## Synaptosome proteome of mouse frontal cortex from embryonic day 14.5 to postnatal day 70 in wild-type and Setd1a heterozygous mice [1-222 of 2447]

SETD1A is a histone H3 lysine 4 methyltransferase, and loss-of-function mutations in the human gene confer substantial risk for schizophrenia. Male mice carrying one Setd1a loss-of-function allele, and wild-type littermates, were sampled at embryonic days 14.5 and 18.5 and postnatal days 7, 35 and 70. Synaptosomes were prepared from frontal cortex by low- then medium-speed centrifugation with a commercial synaptic extraction reagent. This gives a crude synaptic fraction that also carries mitochondria, myelin and glial membranes.

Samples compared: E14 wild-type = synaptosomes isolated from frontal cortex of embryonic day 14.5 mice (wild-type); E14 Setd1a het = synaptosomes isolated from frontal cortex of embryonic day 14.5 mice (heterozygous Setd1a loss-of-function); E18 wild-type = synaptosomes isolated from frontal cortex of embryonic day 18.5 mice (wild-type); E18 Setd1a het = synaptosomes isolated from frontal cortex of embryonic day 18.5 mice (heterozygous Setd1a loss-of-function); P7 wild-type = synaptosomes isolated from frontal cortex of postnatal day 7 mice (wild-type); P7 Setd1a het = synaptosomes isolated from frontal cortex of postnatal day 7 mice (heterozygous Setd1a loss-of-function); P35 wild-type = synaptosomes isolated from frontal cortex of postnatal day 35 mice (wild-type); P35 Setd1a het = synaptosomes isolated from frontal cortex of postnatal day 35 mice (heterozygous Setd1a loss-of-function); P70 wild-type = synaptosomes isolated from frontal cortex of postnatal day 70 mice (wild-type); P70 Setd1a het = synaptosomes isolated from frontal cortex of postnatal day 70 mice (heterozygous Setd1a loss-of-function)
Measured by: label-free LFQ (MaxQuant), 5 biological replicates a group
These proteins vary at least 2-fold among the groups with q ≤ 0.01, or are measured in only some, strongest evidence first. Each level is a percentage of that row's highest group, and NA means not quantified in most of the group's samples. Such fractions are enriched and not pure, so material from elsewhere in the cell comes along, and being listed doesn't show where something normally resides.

gene	E14 wild-type	E14 Setd1a het	E18 wild-type	E18 Setd1a het	P7 wild-type	P7 Setd1a het	P35 wild-type	P35 Setd1a het	P70 wild-type	P70 Setd1a het
Cnp	<1	<1	<1	<1	2	2	82	100	87	89
Eno2	<1	<1	2	2	14	12	91	68	100	93
Tuba4a	<1	<1	<1	<1	8	7	70	68	100	88
Thy1	<1	<1	3	2	17	17	90	82	100	85
Plec	<1	<1	1	<1	16	14	76	74	100	86
Flna	100	100	44	35	5	5	<1	<1	<1	<1
Camk2a	<1	<1	1	1	9	8	100	87	89	85
Bsn	<1	<1	3	1	7	8	91	91	100	99
Cad	100	94	31	40	11	9	<1	<1	<1	1
Shank1	<1	<1	3	3	13	14	100	91	85	56
Baiap2	<1	<1	2	3	18	19	93	100	91	93
Pfkp	<1	<1	<1	<1	5	3	76	66	88	100
Slc1a2	NA	<1	1	1	5	6	96	99	99	100
Slc17a7	NA	NA	<1	NA	1	2	60	78	98	100
Slc12a5	<1	<1	5	4	20	16	91	93	100	79
Pacsin1	<1	<1	<1	1	9	9	77	78	92	100
Igsf3	33	34	100	77	25	25	<1	<1	NA	<1
Vsnl1	<1	<1	3	5	25	25	100	99	67	69
Igf2bp1	100	75	12	8	<1	<1	NA	NA	NA	NA
Tnr	<1	<1	4	4	8	7	88	85	96	100
Grm3	NA	<1	13	16	58	53	95	85	100	80
Glul	<1	1	4	5	24	24	93	89	97	100
G3bp1	99	100	42	48	11	11	<1	<1	1	<1
Ybx1	100	83	58	60	33	30	2	2	1	<1
Ckmt1	1	2	6	6	17	17	100	84	100	91
Prkcg	NA	NA	<1	<1	24	25	85	100	88	84
Lgi1	NA	NA	<1	<1	4	4	71	72	100	100
Sv2a	<1	<1	5	6	12	14	83	75	100	86
Cxadr	60	69	100	83	82	77	8	7	1	1
Snap91	2	1	7	12	32	33	83	84	98	100
Syn2	1	1	4	4	13	13	80	80	94	100
Slc8a2	2	1	4	2	14	16	86	88	96	100
Ttyh1	1	2	2	1	4	5	99	100	99	84
Rph3a	2	1	7	6	18	20	81	91	96	100
Prkcb	1	1	5	6	26	29	62	80	100	83
Gpr158	NA	NA	<1	NA	1	<1	88	93	85	100
Serpinh1	80	100	40	32	13	9	<1	1	<1	<1
Fabp7	37	36	72	91	100	97	6	6	2	3
Atp1a2	2	2	7	7	18	18	87	85	100	98
Sh3gl2	2	2	7	7	26	26	72	71	94	100
Snca	2	2	12	10	30	34	90	81	86	100
Phf24	3	2	9	10	31	34	89	87	100	97
Slc6a17	NA	NA	2	1	6	7	93	95	84	100
Pafah1b3	78	64	93	100	68	57	3	2	3	2
Plp1	NA	NA	<1	NA	NA	<1	80	100	83	70
Btf3	93	100	51	50	29	24	3	3	2	2
Syn1	2	2	6	7	17	18	80	83	91	100
Mbp	NA	NA	NA	NA	<1	<1	90	86	93	100
Map2k1	2	2	6	8	17	17	76	84	90	100
Dusp3	3	2	4	6	33	31	100	92	85	81
Oxr1	4	4	2	2	11	10	93	88	89	100
Stx1a	3	2	8	9	23	23	73	75	91	100
Slc6a1	3	2	14	9	27	24	100	87	83	84
Sgip1	3	1	14	16	36	41	94	91	99	100
Homer1	3	2	9	13	23	26	93	94	100	90
Prkra	100	78	100	99	51	58	3	3	2	3
Caskin1	2	3	14	11	50	47	92	100	96	93
Adam22	NA	<1	2	2	5	13	66	58	95	100
Dcc	91	100	39	13	4	4	1	1	<1	2
Sv2b	NA	NA	NA	<1	5	3	100	87	92	72
Mpp2	3	3	3	3	6	7	97	100	99	93
Agap2	3	3	14	15	64	68	100	81	76	79
Grin2b	4	2	12	10	40	44	83	100	77	70
Pi4ka	5	4	4	2	5	4	60	66	94	100
Atp6v1g2	NA	NA	3	3	17	14	72	63	88	100
Atp1a3	3	3	11	10	30	32	87	91	96	100
Iqsec2	2	NA	5	2	14	20	100	85	88	80
Efnb1	89	100	31	17	3	4	2	2	1	2
Camkv	3	3	15	17	61	63	99	100	88	94
Synj1	4	3	9	9	26	27	81	82	98	100
Dlg4	4	3	9	6	14	17	97	91	100	92
Cap2	2	2	4	4	8	11	75	80	93	100
Ptbp2	79	100	81	81	22	18	2	3	2	2
Tppp3	3	3	6	7	100	94	64	69	28	52
Marcksl1	100	83	93	97	66	92	15	16	2	4
Sh3glb2	2	3	10	8	21	25	88	84	97	100
Iqsec1	4	3	7	6	20	17	97	100	94	83
Pgm2l1	2	2	11	14	72	76	90	85	100	95
Mybbp1a	60	100	48	51	3	3	NA	<1	<1	<1
Atp1b2	2	2	12	11	30	37	99	84	100	93
Snap25	3	4	10	9	20	24	89	87	100	99
Syt1	3	4	9	8	23	20	100	91	98	89
Pclo	3	4	14	13	24	25	82	87	100	93
Kcnab2	3	4	4	3	5	4	91	73	79	100
Fubp1	85	100	59	60	26	24	5	4	4	4
Eif2a	89	100	56	57	20	21	5	4	5	3
Napb	4	3	12	11	28	27	90	84	100	95
Sirt2	3	4	3	4	9	8	88	100	71	70
Nptn	5	4	13	10	23	25	94	100	97	94
Vim	100	94	70	70	18	18	4	3	2	4
Bcan	NA	NA	<1	<1	12	12	85	88	78	100
Gda	NA	NA	<1	2	32	30	91	86	93	100
Sirpa	4	4	8	7	13	13	94	92	100	95
Map6	4	5	14	16	24	36	76	89	99	100
Cntn1	4	5	25	23	84	83	100	96	93	97
Anp32e	89	100	55	38	10	10	3	3	2	2
Elavl3	100	98	93	96	34	42	5	5	3	5
Ptk7	91	100	33	29	5	6	1	2	2	1
Atp2b4	NA	NA	3	2	26	14	100	99	94	84
Plcb1	6	4	13	15	51	54	91	87	97	100
Rab3a	4	3	8	8	21	21	100	94	92	93
Syp	3	4	8	6	15	16	97	100	84	66
Gpc4	83	100	25	16	2	2	4	4	4	5
Atp1b1	2	3	12	13	31	33	100	99	79	84
Scrib	86	100	20	18	5	5	3	3	2	2
Dmxl2	3	4	13	12	32	31	84	93	96	100
Mgll	NA	NA	NA	2	13	8	84	83	100	93
Gcn1	98	100	49	55	14	14	1	4	1	2
Casp3	38	33	70	100	84	100	2	2	2	NA
Islr2	84	100	72	62	21	24	5	5	5	5
Pdxk	3	2	10	11	25	19	85	69	98	100
Atp6v1c1	4	5	10	8	20	22	82	99	100	100
H1-4	75	58	100	76	1	1	1	1	<1	<1
Dock7	100	100	87	71	26	26	6	5	4	8
Camk2b	3	4	21	21	81	68	95	100	89	91
Trim28	64	69	63	100	18	16	3	3	2	3
Itga6	100	90	25	23	7	7	4	2	3	2
Edc4	88	100	57	62	29	25	4	3	3	3
Dnajc6	4	4	12	15	43	47	86	91	100	100
Atp6v0a1	6	5	11	11	25	24	85	84	97	100
Itpr1	2	2	11	9	11	15	79	73	100	96
Lrrc7	2	NA	3	2	11	15	100	89	68	55
Gk	2	4	7	9	12	12	68	95	100	99
Igf2bp3	89	100	23	15	<1	<1	NA	NA	NA	NA
Acsbg1	4	4	7	8	49	43	89	100	84	81
Ddah2	86	84	88	100	43	44	7	8	5	8
Scamp5	7	6	17	18	21	25	76	100	92	91
Atp6v0d1	6	6	10	13	23	21	100	93	97	92
Nefl	1	1	12	9	14	11	74	82	82	100
Septin8	3	6	6	5	5	6	84	77	94	100
Btbd17	4	4	NA	NA	8	6	80	78	97	100
Ddx17	67	100	71	71	20	15	5	4	4	3
Elavl2	79	100	63	56	25	20	5	5	5	5
Epb41	100	94	38	30	5	4	4	3	4	3
Ank2	5	10	27	23	59	54	83	86	100	95
Bin1	7	6	15	17	46	47	75	71	93	100
Ctnna1	66	100	26	17	7	3	3	2	3	5
Usp10	99	100	60	64	20	15	6	4	5	6
Hpcal4	NA	NA	2	2	8	6	100	84	79	80
Prmt1	86	100	71	73	39	37	10	9	7	6
Stxbp1	6	7	18	17	32	32	86	81	100	96
Nceh1	NA	NA	5	5	25	25	89	96	100	90
Got1	8	7	10	13	23	21	88	80	100	98
Nsf	7	8	12	13	22	24	94	97	100	99
Shank3	NA	NA	NA	NA	2	2	80	74	84	100
Dcakd	87	100	46	42	22	12	4	5	4	4
Rock2	4	2	6	6	16	14	81	71	91	100
Shmt2	98	100	54	42	19	24	11	8	5	4
Rgs7	NA	NA	4	7	23	22	89	85	100	95
Dmtn	5	NA	7	9	42	38	83	91	95	100
Bub3	84	100	55	69	21	23	6	6	6	6
Cracd	37	39	78	80	99	100	NA	6	5	5
Cadm2	7	8	24	21	49	49	99	90	98	100
Lingo1	6	8	20	22	47	47	97	100	76	85
Pde2a	4	8	15	14	32	33	88	91	86	100
Tubb4a	10	5	21	24	39	39	76	68	99	100
Atp1a1	7	8	10	8	13	16	99	100	96	97
Ncam2	4	7	28	18	65	55	99	100	88	92
Grin1	NA	NA	4	4	23	27	88	100	86	91
Myo1b	100	99	53	48	22	25	5	6	5	4
Rbm3	98	100	82	71	74	73	6	7	6	6
Hk1	7	8	17	15	27	29	93	91	100	96
Gnb5	NA	NA	5	6	26	29	83	84	90	100
Cnn3	83	100	56	54	23	25	6	6	5	5
Slc2a3	3	7	3	6	21	18	100	97	79	79
Igf2r	85	100	31	30	10	9	NA	2	1	3
Dlg3	7	6	19	15	49	60	92	100	87	78
Hagh	3	4	6	7	18	23	75	74	100	96
Diras2	NA	NA	4	5	28	34	79	69	81	100
Gpd1l	6	7	25	30	84	88	79	88	97	100
Ntm	7	7	27	24	43	45	100	91	87	85
Stxbp5l	NA	NA	2	2	6	6	48	76	92	100
Dpysl3	31	23	56	67	98	100	17	14	7	8
Rab3b	6	5	27	24	70	57	100	90	80	86
Hnrnpm	68	100	73	71	14	15	5	6	4	3
Rpl13a	90	100	71	57	20	20	7	8	6	5
Flnb	95	100	35	22	1	2	NA	NA	NA	1
Ncdn	5	4	13	17	55	44	94	88	100	97
Cnrip1	6	6	21	29	84	84	91	84	93	100
Lsm14b	91	100	81	100	32	29	6	5	6	7
Atp2b2	8	8	19	19	36	34	97	100	94	88
Rps6	86	100	61	48	25	24	8	7	7	8
Vamp2	2	2	6	4	16	23	56	61	87	100
Atat1	72	48	89	95	95	100	8	9	8	8
Hmgcs1	42	39	72	79	97	100	9	9	6	5
Map1a	9	8	12	13	36	35	93	93	100	94
Hnrnpa0	78	83	95	100	25	22	7	7	4	5
Hmgb2	100	86	62	53	10	11	1	2	NA	NA
Atp2b1	8	9	19	19	40	40	93	89	100	92
Auh	6	7	11	9	7	10	76	78	100	95
Cnot1	100	93	60	74	12	11	4	6	5	5
Stxbp5	7	6	14	15	27	34	89	100	99	90
Abat	6	8	12	10	18	19	86	92	83	100
Prrt2	NA	NA	5	8	30	25	100	83	92	99
Ptbp1	96	100	32	35	4	3	NA	NA	NA	<1
Napg	8	9	18	21	33	34	82	91	100	93
Gpc2	79	100	72	54	1	2	NA	NA	NA	NA
Eef1a2	7	7	19	22	59	47	88	86	98	100
Plxnb2	100	96	75	63	24	27	9	6	6	8
Ahcyl1	6	2	6	6	15	15	86	70	100	91
Coro1a	8	8	16	17	41	53	92	81	97	100
Stx1b	9	10	20	19	28	27	79	90	98	100
Hnrnpab	83	94	94	100	29	30	6	4	6	5
Rbm39	89	100	39	66	11	10	6	6	5	4
Acsl6	10	9	15	17	33	34	90	89	100	92
Ccar2	61	60	53	100	9	9	3	4	2	3
Ank1	NA	1	9	4	7	6	36	35	100	68
Hspa12a	9	9	22	23	38	35	89	94	100	99
Akap5	9	9	9	15	14	16	90	100	97	98
Ruvbl1	98	100	80	95	42	35	10	10	9	10
Rapgef4	4	NA	8	10	12	14	51	92	98	100
Zc3h15	86	100	52	39	31	33	7	7	6	6
Gls	9	9	14	12	24	25	84	84	90	100
Lsamp	7	7	30	29	53	56	100	91	70	85
Cntnap1	NA	NA	NA	NA	2	1	63	87	100	82
Tln2	10	6	16	21	65	60	87	79	83	100
Sncb	NA	NA	6	7	30	28	100	79	77	84
Nono	73	100	75	89	23	23	3	4	2	4
Synpo	NA	NA	NA	NA	2	3	75	88	97	100
Cacng8	NA	5	5	9	16	24	95	100	83	93
Afp	79	100	36	38	3	3	NA	NA	NA	NA
Rps27l	99	100	53	33	7	8	4	5	4	3

The dominant pattern is developmental, and both genotypes follow it closely. Synaptic proteins such as bassoon, CaMKII alpha, VGLUT1, synapsin-2 and SV2A, and the myelin enzyme CNP, are near or below detection before birth and reach their highest levels at postnatal days 35 and 70, as does the astrocytic glutamate transporter EAAT2. Proteins of growing tissue, including filamin-A, CAD, G3BP1 and IGF2BP1, peak at embryonic day 14.5 and fall steeply thereafter, with IGF2BP1 not detected at postnatal days 35 and 70.